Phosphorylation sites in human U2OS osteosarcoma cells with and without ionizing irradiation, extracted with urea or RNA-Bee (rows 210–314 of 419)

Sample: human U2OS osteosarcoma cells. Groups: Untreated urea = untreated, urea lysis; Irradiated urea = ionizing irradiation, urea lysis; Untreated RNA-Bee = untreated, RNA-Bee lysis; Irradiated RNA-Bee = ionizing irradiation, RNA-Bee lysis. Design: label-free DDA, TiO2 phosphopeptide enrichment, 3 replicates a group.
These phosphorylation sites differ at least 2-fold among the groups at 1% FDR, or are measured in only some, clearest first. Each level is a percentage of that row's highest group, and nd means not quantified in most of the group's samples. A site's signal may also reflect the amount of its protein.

• Serine/arginine repetitive matrix protein 2 (SRRM2 S871) [Q9UQ35]; Untreated urea = 100, Irradiated urea = 79, Untreated RNA-Bee = 42, Irradiated RNA-Bee = 37
• AP-2 complex subunit mu (AP2M1 T156) [Q96CW1]; Untreated urea = 34, Irradiated urea = 33, Untreated RNA-Bee = 82, Irradiated RNA-Bee = 100
• Ribosome biogenesis protein BMS1 homolog (BMS1 S552) [Q14692]; Untreated urea = 100, Irradiated urea = 64, Untreated RNA-Bee = 51, Irradiated RNA-Bee = 36
• Serine/arginine repetitive matrix protein 2 (SRRM2 S2272) [Q9UQ35]; Untreated urea = 100, Irradiated urea = 65, Untreated RNA-Bee = 44, Irradiated RNA-Bee = 36
• Kinesin-like protein KIF23 (KIF23 S924 and/or T927) [Q02241]; Untreated urea = 39, Irradiated urea = 31, Untreated RNA-Bee = 99, Irradiated RNA-Bee = 100
• Scaffold attachment factor B2 (SAFB2 S832) [Q14151]; Untreated urea = 33, Irradiated urea = 42, Untreated RNA-Bee = 61, Irradiated RNA-Bee = 100
• Breast cancer type 1 susceptibility protein (BRCA1 S753) [P38398]; Untreated urea = 33, Irradiated urea = 100, Untreated RNA-Bee = 24, Irradiated RNA-Bee = 86
• E3 ubiquitin-protein ligase HUWE1 (HUWE1 S1368) [Q7Z6Z7]; Untreated urea = 42, Irradiated urea = 100, Untreated RNA-Bee = 35, Irradiated RNA-Bee = 99
• Mediator of DNA damage checkpoint protein 1 (MDC1 S780) [Q14676]; Untreated urea = 99, Irradiated urea = 43, Untreated RNA-Bee = 100, Irradiated RNA-Bee = 44
• eIF5-mimic protein 2 (BZW1 S411 and/or S413) [Q7L1Q6]; Untreated urea = 37, Irradiated urea = 39, Untreated RNA-Bee = 61, Irradiated RNA-Bee = 100
• Serine/arginine repetitive matrix protein 2 (SRRM2 S1876) [Q9UQ35]; Untreated urea = 78, Irradiated urea = 100, Untreated RNA-Bee = 37, Irradiated RNA-Bee = 54
• Serine/arginine repetitive matrix protein 2 (SRRM2 S780) [Q9UQ35]; Untreated urea = 74, Irradiated urea = 100, Untreated RNA-Bee = 30, Irradiated RNA-Bee = 32
• DNA endonuclease RBBP8 (RBBP8 S723) [Q99708]; Untreated urea = 30, Irradiated urea = 93, Untreated RNA-Bee = nd, Irradiated RNA-Bee = 100
• Protein SLX4IP (SLX4IP S130) [Q5VYV7]; Untreated urea = 32, Irradiated urea = 68, Untreated RNA-Bee = 46, Irradiated RNA-Bee = 100
• Vimentin (VIM S459) [P08670]; Untreated urea = 100, Irradiated urea = 27, Untreated RNA-Bee = 83, Irradiated RNA-Bee = 27
• WD repeat and HMG-box DNA-binding protein 1 (WDHD1 S383) [O75717]; Untreated urea = 93, Irradiated urea = 40, Untreated RNA-Bee = 100, Irradiated RNA-Bee = 64
• DNA repair protein complementing XP-C cells (XPC S883 and/or S884) [Q01831]; Untreated urea = 29, Irradiated urea = 32, Untreated RNA-Bee = 100, Irradiated RNA-Bee = 59
• Septin-6 (SEPTIN6 T418) [Q14141]; Untreated urea = 31, Irradiated urea = 32, Untreated RNA-Bee = 100, Irradiated RNA-Bee = 74
• Telomere-associated protein RIF1 (RIF1 S2196) [Q5UIP0]; Untreated urea = 100, Irradiated urea = 47, Untreated RNA-Bee = 95, Irradiated RNA-Bee = 39
• Catenin delta-1 (CTNND1 T59) [O60716]; Untreated urea = nd, Irradiated urea = 26, Untreated RNA-Bee = 100, Irradiated RNA-Bee = 89
• Serine/arginine repetitive matrix protein 2 (SRRM2 S2044 and/or S2046) [Q9UQ35]; Untreated urea = 93, Irradiated urea = 100, Untreated RNA-Bee = 43, Irradiated RNA-Bee = 50
• pre-rRNA 2'-O-ribose RNA methyltransferase FTSJ3 (FTSJ3 T573) [Q8IY81]; Untreated urea = 100, Irradiated urea = 48, Untreated RNA-Bee = 48, Irradiated RNA-Bee = 31
• Cyclin-dependent kinase 2 (CDK2 Y15) [P24941]; Untreated urea = 44, Irradiated urea = 61, Untreated RNA-Bee = 77, Irradiated RNA-Bee = 100
• Tyrosine-protein kinase ABL2 (ABL2 S655) [P42684]; Untreated urea = 45, Irradiated urea = 39, Untreated RNA-Bee = 79, Irradiated RNA-Bee = 100
• Serine/arginine repetitive matrix protein 2 (SRRM2 S2067 and/or T2069 and/or S2071) [Q9UQ35]; Untreated urea = 97, Irradiated urea = 100, Untreated RNA-Bee = 36, Irradiated RNA-Bee = 43
• Kin of IRRE-like protein 1 (KIRREL1 S562) [Q96J84]; Untreated urea = 38, Irradiated urea = 27, Untreated RNA-Bee = 100, Irradiated RNA-Bee = nd
• Protein kinase C theta type (PRKCQ S695) [Q04759]; Untreated urea = 41, Irradiated urea = 51, Untreated RNA-Bee = 88, Irradiated RNA-Bee = 100
• E3 ubiquitin-protein ligase RAD18 (RAD18 S103) [Q9NS91]; Untreated urea = 100, Irradiated urea = 73, Untreated RNA-Bee = 88, Irradiated RNA-Bee = 31
• Arginine/serine-rich protein PNISR (PNISR S321) [Q8TF01]; Untreated urea = 100, Irradiated urea = 73, Untreated RNA-Bee = 36, Irradiated RNA-Bee = 31
• Arfaptin-1 (ARFIP1 S132) [P53367]; Untreated urea = 80, Irradiated urea = 36, Untreated RNA-Bee = 67, Irradiated RNA-Bee = 100
• Chromosome alignment-maintaining phosphoprotein 1 (CHAMP1 S286) [Q96JM3]; Untreated urea = 36, Irradiated urea = 57, Untreated RNA-Bee = 41, Irradiated RNA-Bee = 100
• Cyclin-dependent kinase 2 (CDK2 T14) [P24941]; Untreated urea = 41, Irradiated urea = 56, Untreated RNA-Bee = 79, Irradiated RNA-Bee = 100
• Protein FAM83G (FAM83G S4) [A6ND36]; Untreated urea = 47, Irradiated urea = 38, Untreated RNA-Bee = 73, Irradiated RNA-Bee = 100
• FUN14 domain-containing protein 2 (FUNDC2 S151) [Q9BWH2]; Untreated urea = 35, Irradiated urea = 100, Untreated RNA-Bee = 36, Irradiated RNA-Bee = 73
• CAP-Gly domain-containing linker protein 1 (CLIP1 S143) [P30622]; Untreated urea = 44, Irradiated urea = 35, Untreated RNA-Bee = 97, Irradiated RNA-Bee = 100
• Pinin (PNN S66) [Q9H307]; Untreated urea = 65, Irradiated urea = 100, Untreated RNA-Bee = 31, Irradiated RNA-Bee = 55
• Transcription factor 12 (TCF12 S79) [Q99081]; Untreated urea = 88, Irradiated urea = 37, Untreated RNA-Bee = 100, Irradiated RNA-Bee = 49
• Protein phosphatase Slingshot homolog 3 (SSH3 S37) [Q8TE77]; Untreated urea = 87, Irradiated urea = 100, Untreated RNA-Bee = 32, Irradiated RNA-Bee = 39
• Protein ELYS (AHCTF1 S1283) [Q8WYP5]; Untreated urea = 65, Irradiated urea = 39, Untreated RNA-Bee = 100, Irradiated RNA-Bee = 38
• Histone H1.1 (H1-1 S2) [Q02539]; Untreated urea = 34, Irradiated urea = 86, Untreated RNA-Bee = 33, Irradiated RNA-Bee = 100
• Ubiquitin carboxyl-terminal hydrolase 5 (USP5 S779) [P45974]; Untreated urea = nd, Irradiated urea = 100, Untreated RNA-Bee = 34, Irradiated RNA-Bee = 86
• PHD and RING finger domain-containing protein 1 (PHRF1 S5) [Q9P1Y6]; Untreated urea = 77, Irradiated urea = 100, Untreated RNA-Bee = 36, Irradiated RNA-Bee = 61
• Cleavage and polyadenylation specificity factor subunit 4 (CPSF4 S202) [O95639]; Untreated urea = 34, Irradiated urea = 81, Untreated RNA-Bee = 43, Irradiated RNA-Bee = 100
• Methyl-CpG-binding protein 2 (MECP2 S216) [P51608]; Untreated urea = 68, Irradiated urea = 33, Untreated RNA-Bee = 100, Irradiated RNA-Bee = 40
• Protein KIBRA (WWC1 T929) [Q8IX03]; Untreated urea = 31, Irradiated urea = nd, Untreated RNA-Bee = 77, Irradiated RNA-Bee = 100
• Cleavage and polyadenylation specificity factor subunit 1 (CPSF1 S766) [Q10570]; Untreated urea = 52, Irradiated urea = 100, Untreated RNA-Bee = 37, Irradiated RNA-Bee = 81
• Chromosome transmission fidelity protein 18 homolog (CHTF18 S225) [Q8WVB6]; Untreated urea = 76, Irradiated urea = 39, Untreated RNA-Bee = 100, Irradiated RNA-Bee = 33
• Serine/arginine repetitive matrix protein 2 (SRRM2 S1382) [Q9UQ35]; Untreated urea = 78, Irradiated urea = 100, Untreated RNA-Bee = 36, Irradiated RNA-Bee = 52
• Serine/arginine repetitive matrix protein 2 (SRRM2 S2398) [Q9UQ35]; Untreated urea = 95, Irradiated urea = 100, Untreated RNA-Bee = 43, Irradiated RNA-Bee = 48
• Nucleolin (NCL S619) [P19338]; Untreated urea = 47, Irradiated urea = 100, Untreated RNA-Bee = 35, Irradiated RNA-Bee = 72
• Zinc finger Ran-binding domain-containing protein 2 (ZRANB2 S188) [O95218]; Untreated urea = 100, Irradiated urea = 93, Untreated RNA-Bee = 27, Irradiated RNA-Bee = 42
• Serine/arginine repetitive matrix protein 2 (SRRM2 S2032 and/or T2034) [Q9UQ35]; Untreated urea = 91, Irradiated urea = 100, Untreated RNA-Bee = 42, Irradiated RNA-Bee = 53
• Deoxynucleotidyltransferase terminal-interacting protein 2 (DNTTIP2 S117) [Q5QJE6]; Untreated urea = 100, Irradiated urea = 54, Untreated RNA-Bee = 85, Irradiated RNA-Bee = 43
• Nucleoprotein TPR (TPR S2048) [P12270]; Untreated urea = 100, Irradiated urea = 33, Untreated RNA-Bee = 68, Irradiated RNA-Bee = 33
• SWI/SNF-related matrix-associated actin-dependent regulator of chromatin subfamily A containing DEAD/H box 1 (SMARCAD1 S132) [Q9H4L7]; Untreated urea = 44, Irradiated urea = 100, Untreated RNA-Bee = 31, Irradiated RNA-Bee = 70
• Non-POU domain-containing octamer-binding protein (NONO T450) [Q15233]; Untreated urea = 100, Irradiated urea = 50, Untreated RNA-Bee = 82, Irradiated RNA-Bee = 45
• tRNA-dihydrouridine(20) synthase [NAD(P)+]-like (DUS2 S488) [Q9NX74]; Untreated urea = 39, Irradiated urea = 69, Untreated RNA-Bee = 33, Irradiated RNA-Bee = 100
• Serine/arginine repetitive matrix protein 2 (SRRM2 S857) [Q9UQ35]; Untreated urea = 81, Irradiated urea = 100, Untreated RNA-Bee = 49, Irradiated RNA-Bee = 42
• Spectrin beta chain, non-erythrocytic 1 (SPTBN1 T2187) [Q01082]; Untreated urea = 30, Irradiated urea = 38, Untreated RNA-Bee = 100, Irradiated RNA-Bee = 98
• Protein AATF (AATF S316) [Q9NY61]; Untreated urea = 97, Irradiated urea = 100, Untreated RNA-Bee = 44, Irradiated RNA-Bee = 47
• Serine/arginine repetitive matrix protein 2 (SRRM2 S2449) [Q9UQ35]; Untreated urea = 89, Irradiated urea = 100, Untreated RNA-Bee = 49, Irradiated RNA-Bee = 38
• Serine/arginine repetitive matrix protein 2 (SRRM2 S1878 and/or T1880) [Q9UQ35]; Untreated urea = 86, Irradiated urea = 100, Untreated RNA-Bee = 38, Irradiated RNA-Bee = 57
• ATPase family AAA domain-containing protein 5 (ATAD5 S306) [Q96QE3]; Untreated urea = 43, Irradiated urea = 46, Untreated RNA-Bee = 90, Irradiated RNA-Bee = 100
• Chromodomain-helicase-DNA-binding protein 4 (CHD4 S428) [Q14839]; Untreated urea = 30, Irradiated urea = 36, Untreated RNA-Bee = 67, Irradiated RNA-Bee = 100
• 26S proteasome non-ATPase regulatory subunit 4 (PSMD4 S256) [P55036]; Untreated urea = 41, Irradiated urea = 88, Untreated RNA-Bee = 46, Irradiated RNA-Bee = 100
• Tripartite motif-containing protein 44 (TRIM44 S336) [Q96DX7]; Untreated urea = 100, Irradiated urea = 65, Untreated RNA-Bee = nd, Irradiated RNA-Bee = 30
• ATP-binding cassette sub-family F member 1 (ABCF1 S22) [Q8NE71]; Untreated urea = 65, Irradiated urea = 45, Untreated RNA-Bee = 85, Irradiated RNA-Bee = 100
• Nuclear receptor-binding protein (NRBP1 T232) [Q9UHY1]; Untreated urea = 32, Irradiated urea = nd, Untreated RNA-Bee = 99, Irradiated RNA-Bee = 100
• Serine/threonine-protein kinase 4 (STK4 S320) [Q13043]; Untreated urea = 45, Irradiated urea = 42, Untreated RNA-Bee = 100, Irradiated RNA-Bee = 93
• Treslin (TICRR S865) [Q7Z2Z1]; Untreated urea = nd, Irradiated urea = 39, Untreated RNA-Bee = 58, Irradiated RNA-Bee = 100
• Zinc finger protein ubi-d4 (DPF2 S142) [Q92785]; Untreated urea = 100, Irradiated urea = 38, Untreated RNA-Bee = 79, Irradiated RNA-Bee = 36
• Protein FAM133B (FAM133B S191 and/or S192 and/or S194) [Q5BKY9]; Untreated urea = 90, Irradiated urea = 100, Untreated RNA-Bee = 44, Irradiated RNA-Bee = 37
• Rab11 family-interacting protein 5 (RAB11FIP5 S209) [Q9BXF6]; Untreated urea = 46, Irradiated urea = 45, Untreated RNA-Bee = 100, Irradiated RNA-Bee = 97
• Protein SCAF11 (SCAF11 S608) [Q99590]; Untreated urea = 37, Irradiated urea = 92, Untreated RNA-Bee = 53, Irradiated RNA-Bee = 100
• Keratin, type II cytoskeletal 8 (KRT8 S258) [P05787]; Untreated urea = 32, Irradiated urea = 45, Untreated RNA-Bee = 79, Irradiated RNA-Bee = 100
• Treacle protein (TCOF1 S1228) [Q13428]; Untreated urea = 100, Irradiated urea = 93, Untreated RNA-Bee = 45, Irradiated RNA-Bee = 47
• Receptor-type tyrosine-protein phosphatase kappa (PTPRK S856) [Q15262]; Untreated urea = 35, Irradiated urea = 47, Untreated RNA-Bee = 100, Irradiated RNA-Bee = 89
• Anillin (ANLN S927) [Q9NQW6]; Untreated urea = 100, Irradiated urea = 35, Untreated RNA-Bee = 95, Irradiated RNA-Bee = 50
• Chromodomain-helicase-DNA-binding protein 1 (CHD1 S215 and/or S216) [O14646]; Untreated urea = 100, Irradiated urea = 96, Untreated RNA-Bee = 44, Irradiated RNA-Bee = 48
• Serine/arginine repetitive matrix protein 2 (SRRM2 S1925 and/or T1927) [Q9UQ35]; Untreated urea = 100, Irradiated urea = 92, Untreated RNA-Bee = 41, Irradiated RNA-Bee = 48
• Histone H1.4 (H1-4 T18) [P10412]; Untreated urea = 100, Irradiated urea = 43, Untreated RNA-Bee = 87, Irradiated RNA-Bee = 41
• Anillin (ANLN S658) [Q9NQW6]; Untreated urea = 40, Irradiated urea = 100, Untreated RNA-Bee = 43, Irradiated RNA-Bee = 92
• Targeting protein for Xklp2 (TPX2 T369) [Q9ULW0]; Untreated urea = 93, Irradiated urea = 37, Untreated RNA-Bee = 100, Irradiated RNA-Bee = nd
• Drebrin-like protein (DBNL S232) [Q9UJU6]; Untreated urea = 93, Irradiated urea = 41, Untreated RNA-Bee = 100, Irradiated RNA-Bee = 91
• Ubiquitin-associated protein 2-like (UBAP2L S416) [Q14157]; Untreated urea = 95, Irradiated urea = 46, Untreated RNA-Bee = 100, Irradiated RNA-Bee = 55
• Pleckstrin homology domain-containing family A member 5 (PLEKHA5 S933) [Q9HAU0]; Untreated urea = 100, Irradiated urea = 82, Untreated RNA-Bee = 62, Irradiated RNA-Bee = 42
• Smoothelin (SMTN S729) [P53814]; Untreated urea = 100, Irradiated urea = 38, Untreated RNA-Bee = 92, Irradiated RNA-Bee = 39
• Nuclear mitotic apparatus protein 1 (NUMA1 S1834) [Q14980]; Untreated urea = 94, Irradiated urea = 33, Untreated RNA-Bee = 100, Irradiated RNA-Bee = 49
• Cell division cycle protein 20 homolog (CDC20 T70) [Q12834]; Untreated urea = 43, Irradiated urea = 43, Untreated RNA-Bee = 100, Irradiated RNA-Bee = 77
• Pre-mRNA-splicing factor ISY1 homolog (ISY1 S222) [Q9ULR0]; Untreated urea = 74, Irradiated urea = 37, Untreated RNA-Bee = 100, Irradiated RNA-Bee = nd
• Coilin (COIL T303) [P38432]; Untreated urea = 100, Irradiated urea = 56, Untreated RNA-Bee = 80, Irradiated RNA-Bee = 43
• Serine/threonine-protein kinase greatwall (MASTL S453) [Q96GX5]; Untreated urea = 97, Irradiated urea = 53, Untreated RNA-Bee = 100, Irradiated RNA-Bee = 41
• FLYWCH family member 2 (FLYWCH2 S21) [Q96CP2]; Untreated urea = 52, Irradiated urea = 87, Untreated RNA-Bee = 46, Irradiated RNA-Bee = 100
• U2 snRNP-associated SURP motif-containing protein (U2SURP S67) [O15042]; Untreated urea = 100, Irradiated urea = 53, Untreated RNA-Bee = 86, Irradiated RNA-Bee = 45
• Scaffold attachment factor B2 (SAFB2 S513) [Q14151]; Untreated urea = 40, Irradiated urea = 100, Untreated RNA-Bee = 38, Irradiated RNA-Bee = 97
• TP53-binding protein 1 (TP53BP1 S1101) [Q12888]; Untreated urea = 96, Irradiated urea = 45, Untreated RNA-Bee = 100, Irradiated RNA-Bee = 39
• Receptor-type tyrosine-protein phosphatase kappa (PTPRK T860) [Q15262]; Untreated urea = 38, Irradiated urea = 38, Untreated RNA-Bee = 100, Irradiated RNA-Bee = 89
• Liprin-alpha-1 (PPFIA1 T572) [Q13136]; Untreated urea = 40, Irradiated urea = nd, Untreated RNA-Bee = 73, Irradiated RNA-Bee = 100
• Splicing factor 3B subunit 1 (SF3B1 T257 and/or T278) [O75533]; Untreated urea = nd, Irradiated urea = 36, Untreated RNA-Bee = 85, Irradiated RNA-Bee = 100
• DNA (cytosine-5)-methyltransferase 1 (DNMT1 S394) [P26358]; Untreated urea = 38, Irradiated urea = 76, Untreated RNA-Bee = 48, Irradiated RNA-Bee = 100
• Polyhomeotic-like protein 3 (PHC3 S315) [Q8NDX5]; Untreated urea = 84, Irradiated urea = 45, Untreated RNA-Bee = 100, Irradiated RNA-Bee = 44
• Centrosomal protein POC5 (POC5 S105) [Q8NA72]; Untreated urea = 86, Irradiated urea = 100, Untreated RNA-Bee = 84, Irradiated RNA-Bee = 39
• Serine/arginine repetitive matrix protein 2 (SRRM2 S2581) [Q9UQ35]; Untreated urea = 88, Irradiated urea = 100, Untreated RNA-Bee = 40, Irradiated RNA-Bee = 48
• INO80 complex subunit B (INO80B S63) [Q9C086]; Untreated urea = 100, Irradiated urea = 57, Untreated RNA-Bee = 80, Irradiated RNA-Bee = 36
• Proliferation marker protein Ki-67 (MKI67 S1679) [P46013]; Untreated urea = 34, Irradiated urea = nd, Untreated RNA-Bee = 100, Irradiated RNA-Bee = 55